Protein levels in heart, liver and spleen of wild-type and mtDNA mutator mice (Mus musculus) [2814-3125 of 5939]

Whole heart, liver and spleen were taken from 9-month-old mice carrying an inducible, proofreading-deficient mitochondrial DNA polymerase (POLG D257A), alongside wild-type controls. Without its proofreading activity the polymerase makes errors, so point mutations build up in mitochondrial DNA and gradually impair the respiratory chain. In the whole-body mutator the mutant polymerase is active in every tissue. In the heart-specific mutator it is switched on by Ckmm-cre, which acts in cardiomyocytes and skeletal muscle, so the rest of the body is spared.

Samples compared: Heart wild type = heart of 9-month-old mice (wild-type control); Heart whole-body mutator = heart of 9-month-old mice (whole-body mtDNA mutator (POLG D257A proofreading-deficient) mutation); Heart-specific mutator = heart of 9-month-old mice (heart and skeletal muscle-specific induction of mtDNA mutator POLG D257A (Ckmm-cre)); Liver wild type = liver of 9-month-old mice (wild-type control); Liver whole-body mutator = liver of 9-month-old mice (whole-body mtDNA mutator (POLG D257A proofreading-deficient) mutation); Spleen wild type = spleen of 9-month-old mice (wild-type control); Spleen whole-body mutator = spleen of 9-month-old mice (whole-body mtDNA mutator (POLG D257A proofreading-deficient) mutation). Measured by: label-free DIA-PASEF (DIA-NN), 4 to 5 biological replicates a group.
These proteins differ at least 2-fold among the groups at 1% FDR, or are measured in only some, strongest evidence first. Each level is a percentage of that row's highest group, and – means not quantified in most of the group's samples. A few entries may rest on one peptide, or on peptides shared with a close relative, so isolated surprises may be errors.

gene,protein id,description,Heart wild type,Heart whole-body mutator,Heart-specific mutator,Liver wild type,Liver whole-body mutator,Spleen wild type,Spleen whole-body mutator
Rplp0,P14869,Large ribosomal subunit protein uL10,36,38,36,100,85,67,84
Snrnp200,Q6P4T2,U5 small nuclear ribonucleoprotein 200 kDa helicase,35,38,35,59,58,100,98
Rbmx,Q9WV02,"RNA-binding motif protein, X chromosome",29,33,33,52,49,100,56
Tia1,P52912,Cytotoxic granule associated RNA binding protein TIA1,49,47,54,22,22,100,89
Brix1,Q9DCA5,Ribosome biogenesis protein BRX1 homolog,31,37,34,53,62,93,100
Pitpnb,P53811,Phosphatidylinositol transfer protein beta isoform,42,43,46,100,89,44,46
Gpx4,O70325,Phospholipid hydroperoxide glutathione peroxidase GPX4,95,100,99,57,62,33,49
Add1,Q9QYC0,Alpha-adducin,54,59,56,39,37,100,82
Ap3s1,Q9DCR2,AP-3 complex subunit sigma-1,28,46,32,97,100,91,92
Ap1s2,Q9DB50,AP-1 complex subunit sigma-2,78,90,100,29,44,86,74
Psme4,Q5SSW2,Proteasome activator complex subunit 4,98,75,100,85,75,36,48
Arhgap4,B1AUX5,Rho GTPase activating protein 4,–,–,–,15,22,100,49
Dlg3,P70175,Disks large homolog 3,–,27,–,100,97,81,77
Ggps1,Q9WTN0,Geranylgeranyl pyrophosphate synthase,75,88,77,33,39,100,70
Taok3,Q8BYC6,Serine/threonine-protein kinase TAO3,22,27,28,100,96,82,99
Isy1,Q69ZQ2,Pre-mRNA-splicing factor ISY1 homolog,27,31,21,46,39,100,92
F6ZGI7,F6ZGI7,,41,40,41,100,89,25,27
Vrk3,Q8K3G5,Serine/threonine-protein kinase VRK3,24,18,40,66,71,100,56
Wdr37,Q8CBE3,WD repeat-containing protein 37,96,100,93,38,38,69,63
Cacybp,Q9CXW3,Calcyclin-binding protein,37,36,37,60,45,81,100
Spi1,P17433,Transcription factor PU.1,–,–,–,–,19,100,69
Prmt1,Q9JIF0,Protein arginine N-methyltransferase 1,47,54,43,33,36,82,100
Myl6,Q60605,Myosin light polypeptide 6,24,32,20,27,28,100,67
Irf3,P70671,Interferon regulatory factor 3,40,38,45,100,71,99,81
Vcan,Q62059,Versican core protein,93,100,84,–,–,–,11
Aqp1,Q02013,Aquaporin-1,100,33,75,55,47,28,35
Slp,V9GZK9,Sex-limited protein,37,58,44,100,100,52,27
Lima1,Q9ERG0,LIM domain and actin-binding protein 1,25,33,26,98,100,76,67
Cmah,Q61419,Cytidine monophosphate-N-acetylneuraminic acid hydroxylase,–,23,–,100,79,39,15
Tbcd,Q8BYA0,Tubulin-specific chaperone D,32,37,39,46,46,74,100
Sdhaf2,Q8C6I2,"Succinate dehydrogenase assembly factor 2, mitochondrial",99,97,100,47,65,23,37
Rrbp1,Q99PL5,Ribosome-binding protein 1,18,20,22,100,87,46,49
Rpl37a,P61514,Large ribosomal subunit protein eL43,34,34,32,100,96,52,60
Tfam,P40630,"Transcription factor A, mitochondrial",82,100,83,37,49,30,26
Dmtn,Q9WV69,Dematin,70,52,64,33,23,96,100
Myo1e,E9Q634,Unconventional myosin-Ie,33,31,32,94,82,100,53
Pgd,Q9DCD0,"6-phosphogluconate dehydrogenase, decarboxylating",41,44,44,100,87,99,99
Sephs1,Q8BH69,"Selenide, water dikinase 1",38,39,41,91,100,92,71
Fau,P62862,Ubiquitin-like FUBI-ribosomal protein eS30 fusion protein,17,24,21,100,89,16,51
Smarca4,Q3TKT4,SWI/SNF-related matrix-associated actin-dependent regulator of chromatin subfamily A member 4,35,36,34,43,45,100,97
Lyve1,Q8BHC0,Lymphatic vessel endothelial hyaluronic acid receptor 1,95,100,98,81,65,27,23
Cd320,A0A068BES0,CD320 antigen isoform 002,–,33,26,100,74,39,26
Sc5d,O88822,Lathosterol oxidase,–,–,–,100,66,–,17
Cpne1,Q8C166,Copine-1,37,38,37,47,54,100,69
Ssbp1,Q9CYR0,"Single-stranded DNA-binding protein, mitochondrial",89,93,100,46,51,35,42
Bcl10,Q9Z0H7,B-cell lymphoma/leukemia 10,29,28,21,25,23,100,60
Sdf2l1,Q9ESP1,Stromal cell-derived factor 2-like protein 1,15,19,20,100,74,95,71
Ppp2r5a,Q6PD03,Serine/threonine-protein phosphatase 2A 56 kDa regulatory subunit alpha isoform,99,94,100,63,53,41,38
Larp7,Q05CL8,La-related protein 7,38,35,34,48,54,86,100
Pitrm1,Q8K411,"Presequence protease, mitochondrial",85,100,88,47,70,33,64
Toe1,Q9D2E2,Target of EGR1 protein 1,27,32,29,66,69,100,96
Ntan1,Q64311,Protein N-terminal asparagine amidohydrolase,30,34,33,26,23,100,74
Kdm1a,Q6ZQ88,Lysine-specific histone demethylase 1A,38,34,35,47,45,66,100
Gnas,Q6R0H7,Guanine nucleotide-binding protein G(s) subunit alpha isoforms XLas,100,96,92,53,44,67,41
Gca,Q8VC88,Grancalcin,63,68,71,36,30,71,100
Tsc22d1,P62500,TSC22 domain family protein 1,82,80,68,38,19,100,79
Kng2,Q6S9I0,Kininogen 2,63,98,60,71,100,32,30
Ergic1,Q9DC16,Endoplasmic reticulum-Golgi intermediate compartment protein 1,41,37,33,100,77,61,54
Mrps11,Q9DCA2,Small ribosomal subunit protein uS11m,91,100,96,61,78,29,35
Hprt1,P00493,Hypoxanthine-guanine phosphoribosyltransferase,33,45,39,85,76,88,100
Nol9,Q3TZX8,Polynucleotide 5'-hydroxyl-kinase NOL9,–,30,26,45,48,90,100
Lpcat2,Q8BYI6,Lysophosphatidylcholine acyltransferase 2,35,16,–,32,30,100,61
Rpf2,Q9JJ80,Ribosome production factor 2 homolog,25,27,24,51,50,82,100
Wbp11,Q923D5,WW domain-binding protein 11,37,37,36,47,43,100,97
Tfdp1,Q08639,Transcription factor Dp-1,21,25,–,23,28,87,100
Cd55,Q61475,"Complement decay-accelerating factor, GPI-anchored",22,23,21,19,20,100,70
Pla2g4a,P47713,Cytosolic phospholipase A2,34,27,30,16,24,68,100
Pde6d,O55057,"Retinal rod rhodopsin-sensitive cGMP 3',5'-cyclic phosphodiesterase subunit delta",100,91,93,33,35,87,97
Glmp,Q9JHJ3,Glycosylated lysosomal membrane protein,29,35,34,47,55,100,90
Pla2g4c,Q64GA5,Cytosolic phospholipase A2 gamma,–,18,16,9,21,24,100
Chka,O54804,Choline kinase alpha,–,–,–,100,78,31,27
Mfsd3,Q5U419,Major facilitator superfamily domain-containing protein 3,55,53,55,100,80,28,27
Diaph1,O08808,Protein diaphanous homolog 1,40,48,43,90,95,100,99
Nudcd1,Q6PIP5,NudC domain-containing protein 1,40,44,42,100,83,85,94
Kct2,Q8K201,Keratinocyte-associated transmembrane protein 2,98,76,100,55,54,32,38
Tmem177,Q8BPE4,Transmembrane protein 177,99,86,100,31,33,12,15
Timm10,P62073,Mitochondrial import inner membrane translocase subunit Tim10,76,100,79,38,50,20,36
Rgs18,Q99PG4,Regulator of G-protein signaling 18,–,–,–,–,13,88,100
Adpgk,Q8VDL4,ADP-dependent glucokinase,40,46,36,69,65,78,100
Rars2,Q3U186,"Probable arginine--tRNA ligase, mitochondrial",85,100,80,61,76,31,47
Cpox,P36552,"Oxygen-dependent coproporphyrinogen-III oxidase, mitochondrial",35,53,38,72,100,28,79
Rpl26,P61255,Large ribosomal subunit protein uL24,42,44,41,92,90,77,100
Cd79b,P15530,B-cell antigen receptor complex-associated protein beta chain,–,–,–,–,–,100,21
Rpl14,Q9CR57,Large ribosomal subunit protein eL14,38,39,40,99,100,63,93
Pirb,P97484,Paired immunoglobulin-like receptor B,–,–,–,14,–,100,67
Eppk1,Q8R0W0,Epiplakin,63,37,58,72,100,16,15
Lrrc20,Q8CI70,Leucine-rich repeat-containing protein 20,100,83,95,30,30,52,51
Sema4b,Q62179,Semaphorin-4B,67,65,59,30,38,100,88
Cfd,P03953,Complement factor D,71,100,74,24,39,22,34
Mbnl1,Q9JKP5,Muscleblind-like protein 1,34,33,31,35,36,100,92
Rrs1,Q9CYH6,Ribosome biogenesis regulatory protein homolog,28,25,29,56,65,78,100
Snrpe,P62305,Small nuclear ribonucleoprotein E,29,32,33,81,91,100,91
Proc,P33587,Vitamin K-dependent protein C,33,31,40,100,91,63,74
Emc1,Q8C7X2,ER membrane protein complex subunit 1,70,61,64,100,91,34,42
Q9CY06,Q9CY06,Globin domain-containing protein,49,34,61,23,16,100,36
Q8WUR0,Q8WUR0,Protein C19orf12 homolog,39,33,49,100,70,27,19
Ces1b,D3Z5G7,Carboxylic ester hydrolase,100,94,98,83,62,37,23
Cfh,P06909,Complement factor H,90,100,92,73,86,46,33
Fam136a,Q9CR98,Protein FAM136A,89,100,93,70,73,22,40
Fcgr4,A0A0B4J1G0,Low affinity immunoglobulin gamma Fc region receptor III-A,–,–,–,23,32,75,100
Gpat4,Q8K2C8,Glycerol-3-phosphate acyltransferase 4,42,30,50,100,93,33,19
Gbp9,Q6PG83,cDNA sequence BC057170,53,66,57,35,39,100,76
Ube2l6,Q9QZU9,Ubiquitin/ISG15-conjugating enzyme E2 L6,23,41,30,37,53,56,100
Neu1,O35657,Sialidase-1,32,30,31,71,100,47,65
Mrpl54,Q9CPW3,Large ribosomal subunit protein mL54,71,100,84,37,41,23,26
Vapb,Q9QY76,Vesicle-associated membrane protein-associated protein B,95,97,100,62,53,28,28
Tdrd7,Q8K1H1,Tudor domain-containing protein 7,33,36,27,100,80,39,33
Pin4,Q9CWW6,Peptidyl-prolyl cis-trans isomerase NIMA-interacting 4,36,39,41,77,75,100,89
Gab2,Q9Z1S8,GRB2-associated-binding protein 2,–,46,43,–,19,70,100
Ppp1r3d,A2AJW4,Protein phosphatase 1 regulatory subunit,100,74,88,–,–,32,40
Bcap29,Q61334,B-cell receptor-associated protein 29,100,86,90,34,38,51,66
Endod1,Q8C522,Endonuclease domain-containing 1 protein,48,74,56,26,37,82,100
Gimap9,G3X987,GTPase IMAP family member 9,–,18,22,22,22,100,38
Wdr81,Q5ND34,WD repeat-containing protein 81,40,41,38,79,79,100,91
Limd2,Q8BGB5,LIM domain-containing protein 2,–,–,–,16,–,100,38
Rac1,P63001,Ras-related C3 botulinum toxin substrate 1,37,47,37,31,36,100,58
Dhrs7b,Q99J47,Dehydrogenase/reductase SDR family member 7B,76,64,70,100,85,35,37
Ripk1,Q60855,Receptor-interacting serine/threonine-protein kinase 1,–,35,20,72,69,93,100
Abcb1a,P21447,ATP-dependent translocase ABCB1,89,100,84,30,30,58,38
Tmed4,Q8R1V4,Transmembrane emp24 domain-containing protein 4,73,64,71,100,99,37,34
Bclaf1,Q8K019,Bcl-2-associated transcription factor 1,29,30,34,33,37,86,100
Igkv3-4,A0A140T8Q4,Immunoglobulin kappa variable 3-4,16,–,22,10,–,100,11
Ncapd3,Q6ZQK0,Condensin-2 complex subunit D3,–,–,–,19,–,53,100
Mblac2,Q8BL86,Acyl-coenzyme A thioesterase MBLAC2,100,92,100,82,76,35,31
Cnrip1,Q5M8N0,CB1 cannabinoid receptor-interacting protein 1,44,69,60,25,36,100,63
Pik3c2b,E9QAN8,Phosphatidylinositol-4-phosphate 3-kinase catalytic subunit type 2 beta,79,75,100,41,42,37,23
Marchf5,Q3KNM2,E3 ubiquitin-protein ligase MARCHF5,98,92,87,100,96,33,49
Farsa,Q8C0C7,Phenylalanine--tRNA ligase alpha subunit,43,39,45,100,87,54,72
L1cam,P11627,Neural cell adhesion molecule L1,100,99,98,–,–,43,21
Emc7,Q9EP72,Endoplasmic reticulum membrane protein complex subunit 7,81,64,68,100,97,37,46
Gaa,P70699,Lysosomal alpha-glucosidase,41,42,47,92,100,38,51
Tmem41a,Q9D8U2,Transmembrane protein 41A,41,56,58,75,100,17,30
Ppia,P17742,Peptidyl-prolyl cis-trans isomerase A,37,52,44,87,91,100,78
Hspa12a,Q8K0U4,Heat shock 70 kDa protein 12A,100,91,87,43,35,75,54
Coq4,Q8BGB8,"Ubiquinone biosynthesis protein COQ4 homolog, mitochondrial",71,100,79,33,36,31,24
Rps23,P62267,Small ribosomal subunit protein uS12,41,35,35,100,93,59,77
Gatad2a,Q8CHY6,Transcriptional repressor p66 alpha,36,30,38,51,41,97,100
Dpt,Q9QZZ6,Dermatopontin,94,95,100,29,15,52,31
Sms,P97355,Spermine synthase,100,86,91,21,26,73,56
Acyp1,P56376,Acylphosphatase-1,91,100,94,40,35,81,77
Cd84,Q18PI6,SLAM family member 5,–,61,–,27,38,100,85
Impa1,O55023,Inositol monophosphatase 1,41,40,38,45,41,100,69
Ap2a2,P17427,AP-2 complex subunit alpha-2,43,46,45,97,100,49,55
Rfc5,Q9D0F6,Replication factor C subunit 5,33,18,22,31,43,61,100
Lipc,P27656,Hepatic triacylglycerol lipase,–,–,–,100,84,23,19
Slc29a1,Q9JIM1,Equilibrative nucleoside transporter 1,39,32,39,87,100,36,44
Hck,P08103,Tyrosine-protein kinase HCK,–,–,–,19,28,100,87
Cdc42,P60766,Cell division control protein 42 homolog,37,46,42,46,51,100,72
Gtf2b,P62915,Transcription initiation factor IIB,34,35,34,44,43,99,100
Lrrc8c,Q8R502,Volume-regulated anion channel subunit LRRC8C,80,100,82,35,41,77,89
Psme3ip1,Q91WE2,PSME3-interacting protein,30,30,32,41,30,95,100
Rsbn1l,D3Z0K6,Round spermatid basic protein 1-like,26,26,13,15,16,48,100
Hspb3,Q9QZ57,Heat shock protein beta-3,99,82,100,–,–,19,–
Emilin2,Q8K482,EMILIN-2,34,100,57,–,–,15,46
Srxn1,Q9D975,Sulfiredoxin-1,41,57,42,100,95,30,41
Lsm14a,Q8K2F8,Protein LSM14 homolog A,31,33,35,37,41,100,75
Rbfox2,Q8BP71,RNA binding protein fox-1 homolog 2,91,99,100,43,51,35,38
Srp14,P16254,Signal recognition particle 14 kDa protein,37,32,38,100,74,79,71
Gpat3,Q8C0N2,Glycerol-3-phosphate acyltransferase 3,97,79,100,70,73,28,32
Csrp2,P97314,Cysteine and glycine-rich protein 2,36,42,28,26,44,100,72
Btnl9,Q8BJE2,Butyrophilin-like protein 9,75,100,76,42,27,–,21
Shroom3,Q9QXN0,Protein Shroom3,87,100,74,30,27,65,44
Atp9a,O70228,Probable phospholipid-transporting ATPase IIA,97,100,93,87,73,28,45
Ptp4a1,Q63739,Protein tyrosine phosphatase type IVA 1,38,38,35,60,60,100,75
Pltp,P55065,Phospholipid transfer protein,94,72,100,95,60,40,29
Fscn1,Q61553,Fascin,88,100,87,39,50,57,31
Map4,P27546,Microtubule-associated protein 4,83,100,81,30,29,53,45
Atxn2l,Q7TQH0,Ataxin-2-like protein,37,35,34,42,38,73,100
Exog,Q8C163,"Nuclease EXOG, mitochondrial",100,88,93,38,43,56,57
Serpina3f,Q80X76,Serine protease inhibitor A3F,93,79,100,18,18,19,17
Lmcd1,Q8VEE1,LIM and cysteine-rich domains protein 1,92,97,100,34,26,74,54
Baz1b,Q9Z277,Tyrosine-protein kinase BAZ1B,41,35,42,39,44,100,92
Nsf,P46460,Vesicle-fusing ATPase,35,34,37,46,46,81,100
Mrto4,Q9D0I8,mRNA turnover protein 4 homolog,26,25,28,52,52,66,100
Pdss2,Q33DR3,All trans-polyprenyl-diphosphate synthase PDSS2,75,98,100,69,95,25,46
Hp,Q61646,Haptoglobin,44,10,100,81,69,45,51
Tcirg1,Q91W06,V-type proton ATPase subunit a,25,27,–,75,100,62,56
Ighg1,P01868,Ig gamma-1 chain C region secreted form,95,38,100,45,24,33,18
Fuom,Q8R2K1,Fucose mutarotase,20,21,24,76,100,31,30
Entpd1,P55772,Ectonucleoside triphosphate diphosphohydrolase 1,79,100,71,29,33,86,78
Bcap31,Q61335,B-cell receptor-associated protein 31,37,34,34,91,100,39,37
Ethe1,Q9DCM0,"Persulfide dioxygenase ETHE1, mitochondrial",65,72,72,100,75,29,65
Pkia,P63248,cAMP-dependent protein kinase inhibitor alpha,81,100,82,–,–,16,–
Ggcx,Q9QYC7,Vitamin K-dependent gamma-carboxylase,54,26,–,99,100,11,16
Smurf2,A2A5Z6,E3 ubiquitin-protein ligase SMURF2,100,96,81,15,54,19,10
Cp,Q61147,Ceruloplasmin,78,100,80,47,70,33,34
Myh9,Q8VDD5,Myosin-9,26,36,31,69,60,100,91
Arid1a,A2BH40,AT-rich interactive domain-containing protein 1A,33,34,31,36,36,100,90
Crp,P14847,C-reactive protein,100,96,74,88,99,46,31
Malsu1,Q9CWV0,Mitochondrial assembly of ribosomal large subunit protein 1,40,100,56,46,66,21,43
Cpsf7,Q8BTV2,Cleavage and polyadenylation specificity factor subunit 7,37,28,37,52,50,100,84
Smpd1,Q04519,Sphingomyelin phosphodiesterase,100,93,99,59,57,35,34
Apoc1,P34928,Apolipoprotein C-I,58,73,78,100,72,25,12
Stk26,Q99JT2,Serine/threonine-protein kinase 26,–,–,–,21,23,100,93
Nup98,Q6PFD9,Nuclear pore complex protein Nup98-Nup96,41,47,40,54,56,86,100
Cmklr1,P97468,Chemerin-like receptor 1,–,–,31,–,18,100,52
Rb1,P13405,Retinoblastoma-associated protein,–,–,17,12,12,41,100
Pvr,Q8BVF6,Ig-like domain-containing protein,88,100,96,34,37,33,33
Kdelr2,Q9CQM2,ER lumen protein-retaining receptor 2,37,30,30,100,69,33,33
Gnao1,P18872,Guanine nucleotide-binding protein G(o) subunit alpha,99,100,91,–,–,33,23
H1-2,P15864,Histone H1.2,24,30,27,21,25,100,61
Gigyf2,Q6Y7W8,GRB10-interacting GYF protein 2,41,38,39,82,72,66,100
Hgsnat,Q3UDW8,Heparan-alpha-glucosaminide N-acetyltransferase,32,33,27,84,100,66,63
Psme2,P97372,Proteasome activator complex subunit 2,28,33,35,74,57,100,60
Susd2,Q9DBX3,Sushi domain-containing protein 2,33,39,35,41,61,100,77
Npr2,Q6VVW5,Atrial natriuretic peptide receptor 2,100,69,78,–,40,–,19
Snrnp40,Q6PE01,U5 small nuclear ribonucleoprotein 40 kDa protein,38,38,37,63,59,100,97
Ctcf,Q61164,Transcriptional repressor CTCF,32,34,33,44,40,100,86
Ppih,Q9D868,Peptidyl-prolyl cis-trans isomerase H,35,39,35,46,49,100,94
Kdm4b,Q91VY5,Lysine-specific demethylase 4B,–,–,100,27,28,14,16
Igf2r,Q07113,Cation-independent mannose-6-phosphate receptor,92,100,95,53,51,45,42
Itgam,P05555,Integrin alpha-M,60,23,–,26,36,65,100
Atp13a1,Q9EPE9,Endoplasmic reticulum transmembrane helix translocase,49,39,45,99,100,49,48
S100a16,Q9D708,Protein S100-A16,100,94,87,54,56,45,33
Pglyrp1,O88593,Peptidoglycan recognition protein 1,–,–,–,–,16,46,100
Tom1,O88746,Target of Myb1 membrane trafficking protein,98,98,100,43,39,41,48
Pold3,Q9EQ28,DNA polymerase delta subunit 3,–,–,–,–,18,76,100
Ywhah,P68510,14-3-3 protein eta,47,53,40,41,36,96,100
Mki67,E9PVX6,Proliferation marker protein Ki-67,18,–,–,8,8,41,100
Rnps1,Q99M28,RNA-binding protein with serine-rich domain 1,36,35,38,73,66,95,100
Adam10,O35598,Disintegrin and metalloproteinase domain-containing protein 10,35,38,31,34,38,69,100
Gba1,P17439,Lysosomal acid glucosylceramidase,36,43,33,77,100,44,51
Tfr2,Q9JKX3,Transferrin receptor protein 2,100,–,–,68,84,19,15
Eif3g,Q9Z1D1,Eukaryotic translation initiation factor 3 subunit G,42,39,40,73,69,63,100
Cc2d1b,Q8BRN9,Coiled-coil and C2 domain-containing protein 1B,50,46,44,39,38,100,89
1700025G04Rik,Q3TJL3,Proliferation-inducing protein 13,78,100,85,24,26,45,36
C2cd2,E9Q3C1,C2 domain-containing protein 2,–,48,41,100,94,24,24
Spcs2,Q9CYN2,Signal peptidase complex subunit 2,34,35,35,84,81,100,74
Cd1d1,P11609,Antigen-presenting glycoprotein CD1d1,–,–,16,92,100,43,29
Gfpt1,P47856,Glutamine--fructose-6-phosphate aminotransferase [isomerizing] 1,44,40,36,84,71,100,91
Uggt1,Q6P5E4,UDP-glucose:glycoprotein glucosyltransferase 1,44,48,45,100,85,90,77
Fkbp8,O35465,Peptidyl-prolyl cis-trans isomerase FKBP8,48,42,39,100,82,37,54
Col14a1,Q80X19,Collagen alpha-1(XIV) chain,22,18,19,50,63,100,71
Dnajb11,Q99KV1,DnaJ homolog subfamily B member 11,35,38,35,100,79,90,74
Llph,Q9D945,Protein LLP homolog,20,–,23,51,42,100,89
Gtpbp4,Q99ME9,GTP-binding protein 4,36,29,30,48,51,88,100
Gna12,P27600,Guanine nucleotide-binding protein subunit alpha-12,94,100,96,38,37,50,47
Atxn3,Q9CVD2,Ataxin-3,33,37,38,48,49,94,100
Vkorc1l1,Q6TEK5,Vitamin K epoxide reductase complex subunit 1-like protein 1,37,31,40,100,93,29,39
Uck2,Q99PM9,Uridine-cytidine kinase 2,42,45,42,32,20,44,100
Wdtc1,Q80ZK9,WD and tetratricopeptide repeats protein 1,47,57,52,100,92,33,46
Pdcd6,P12815,Programmed cell death protein 6,37,41,40,100,95,61,58
Fam91a1,Q3UVG3,Protein FAM91A1,27,36,38,100,94,62,68
Vrk1,Q80X41,Serine/threonine-protein kinase VRK1,42,37,42,29,32,100,90
Aprt,P08030,Adenine phosphoribosyltransferase,37,38,32,41,71,93,100
Hmgb1,P63158,High mobility group protein B1,27,31,29,31,42,100,61
Rbp1,Q00915,Retinol-binding protein 1,44,67,52,65,100,36,26
Oga,Q9EQQ9,Protein O-GlcNAcase,96,100,94,52,40,55,50
Kng1,O08677,Kininogen-1,73,100,81,54,76,32,30
Ddah2,Q99LD8,Putative hydrolase DDAH2,65,100,68,32,36,50,36
Eif2s2,Q99L45,Eukaryotic translation initiation factor 2 subunit 2,41,44,43,100,86,64,97
Ncald,Q91X97,Neurocalcin-delta,63,59,54,74,100,55,19
Clptm1l,Q8BXA5,Lipid scramblase CLPTM1L,29,36,38,93,80,100,83
Chd8,Q09XV5,Chromodomain-helicase-DNA-binding protein 8,33,29,35,38,37,100,92
Racgap1,Q9WVM1,Rac GTPase-activating protein 1,–,56,46,83,100,21,37
Igtp,Q9DCE9,Immunity-related GTPase family M protein 3,33,30,39,88,100,82,65
Ccdc12,Q8R344,Coiled-coil domain-containing protein 12,22,19,20,22,22,100,74
Phkg2,Q9DB30,"Phosphorylase b kinase gamma catalytic chain, liver/testis isoform",49,39,45,100,90,30,29
Plekha2,Q9ERS5,Pleckstrin homology domain-containing family A member 2,50,50,55,28,25,100,50
Rbm27,Q5SFM8,RNA-binding protein 27,25,37,34,54,53,100,91
Atl1,Q8BH66,Atlastin-1,84,100,80,43,41,34,37
Magt1,Q9CQY5,Dolichyl-diphosphooligosaccharide--protein glycosyltransferase subunit MAGT1,38,46,34,96,100,49,41
Prpsap2,Q8R574,Phosphoribosyl pyrophosphate synthase-associated protein 2,40,35,44,78,60,100,73
Polr2i,P60898,DNA-directed RNA polymerase II subunit RPB9,33,23,32,40,42,100,69
Lpxn,Q99N69,Leupaxin,–,–,–,12,12,100,40
Ufsp1,Q9CZP0,Ufm1-specific protease 1,100,80,78,50,48,39,30
Itga5,P11688,Integrin alpha-5,63,77,58,86,100,31,57
Rpl9,P51410,Large ribosomal subunit protein uL6,33,30,31,99,100,44,72
Mrc1,Q61830,Macrophage mannose receptor 1,39,49,38,75,100,56,68
Dnajb6,O54946,DnaJ homolog subfamily B member 6,95,95,100,30,31,37,45
Pef1,Q8BFY6,Peflin,43,48,41,100,95,72,71
Mtrf1,Q8K126,"Peptide chain release factor 1, mitochondrial",95,84,100,54,55,–,30
Dusp23,Q6NT99,Dual specificity protein phosphatase 23,100,81,92,93,88,42,39
Hars2,Q99KK9,"Histidine--tRNA ligase, mitochondrial",98,97,100,49,65,37,49
Rnase4,Q9JJH1,Ribonuclease 4,28,41,35,47,100,26,29
Atm,Q62388,Serine-protein kinase ATM,81,100,76,13,19,32,23
Cutc,Q9D8X1,Copper homeostasis protein cutC homolog,41,43,36,85,100,54,35
Ctif,Q6PEE2,CBP80/20-dependent translation initiation factor,41,34,68,80,100,23,36
Puf60,Q3UEB3,Poly(U)-binding-splicing factor PUF60,42,45,43,56,57,99,100
Mug2,P28666,Murinoglobulin-2,53,28,41,100,55,16,–
Agmo,Q8BS35,Alkylglycerol monooxygenase,71,–,13,100,93,12,15
Flot2,Q60634,Flotillin-2,85,84,100,52,68,32,41
Rap2b,P61226,Ras-related protein Rap-2b,20,29,28,100,62,61,61
Eif2s1,Q6ZWX6,Eukaryotic translation initiation factor 2 subunit 1,44,45,43,96,85,63,100
Fkbp5,Q64378,Peptidyl-prolyl cis-trans isomerase FKBP5,40,45,35,67,75,100,97
Xrcc5,P27641,X-ray repair cross-complementing protein 5,39,41,41,75,73,94,100
Pmvk,Q9D1G2,Phosphomevalonate kinase,12,11,–,100,88,31,27
Dnajb12,Q9QYI4,DnaJ homolog subfamily B member 12,39,36,45,100,87,32,39
Serpina3n,Q91WP6,Serine protease inhibitor A3N,72,100,80,64,69,42,28
Snrpd2,P62317,Small nuclear ribonucleoprotein Sm D2,37,37,35,70,78,99,100
Mgam,A0A571BF69,"Sucrase-isomaltase, intestinal",54,47,75,100,88,33,37
Srsf11,E9Q6E5,Serine and arginine-rich splicing factor 11,33,31,34,50,53,100,95
Dynlt1,P51807,Dynein light chain Tctex-type 1,80,100,84,25,37,57,61
Clasp2,Q8BRT1,CLIP-associating protein 2,80,86,84,43,43,96,100
Lig1,P37913,DNA ligase 1,8,9,32,10,9,46,100
Abcc6,Q9R1S7,ATP-binding cassette sub-family C member 6,61,–,10,100,84,–,6
Slc9a1,Q61165,Sodium/hydrogen exchanger 1,84,80,91,42,40,90,100
Gtf2f2,Q8R0A0,General transcription factor IIF subunit 2,47,25,30,38,38,91,100
Rcn3,Q8BH97,Reticulocalbin-3,48,48,46,27,29,100,58
Dhrs7,Q9CXR1,Dehydrogenase/reductase SDR family member 7,61,50,58,92,100,40,33
Hmga1,P17095,High mobility group protein HMG-I/HMG-Y,27,33,29,20,24,100,44
Sar1a,Q3TXJ4,small monomeric GTPase,32,32,34,89,96,100,81
Ankfy1,Q810B6,Rabankyrin-5,39,51,49,74,84,100,98
Rpl11,Q9CXW4,Large ribosomal subunit protein uL5,37,40,40,100,99,57,85
Cd72,P21855,B-cell differentiation antigen CD72,–,–,–,12,12,100,24
Dguok,Q9QX60,"Deoxyguanosine kinase, mitochondrial",96,99,100,37,51,52,46
Hacd2,Q9D3B1,Very-long-chain (3R)-3-hydroxyacyl-CoA dehydratase 2,81,50,50,100,91,23,28
Hdhd2,Q3UGR5,Haloacid dehalogenase-like hydrolase domain-containing protein 2,100,72,91,47,41,29,30
Rcc1l,Q9CYF5,RCC1-like G exchanging factor-like protein,100,86,99,69,98,34,49
Mlx,O08609,Max-like protein X,43,34,44,100,71,28,27
Rai14,Q9EP71,Ankycorbin,33,48,39,100,90,98,90
Hnrnph2,P70333,Heterogeneous nuclear ribonucleoprotein H2,36,43,37,71,89,67,100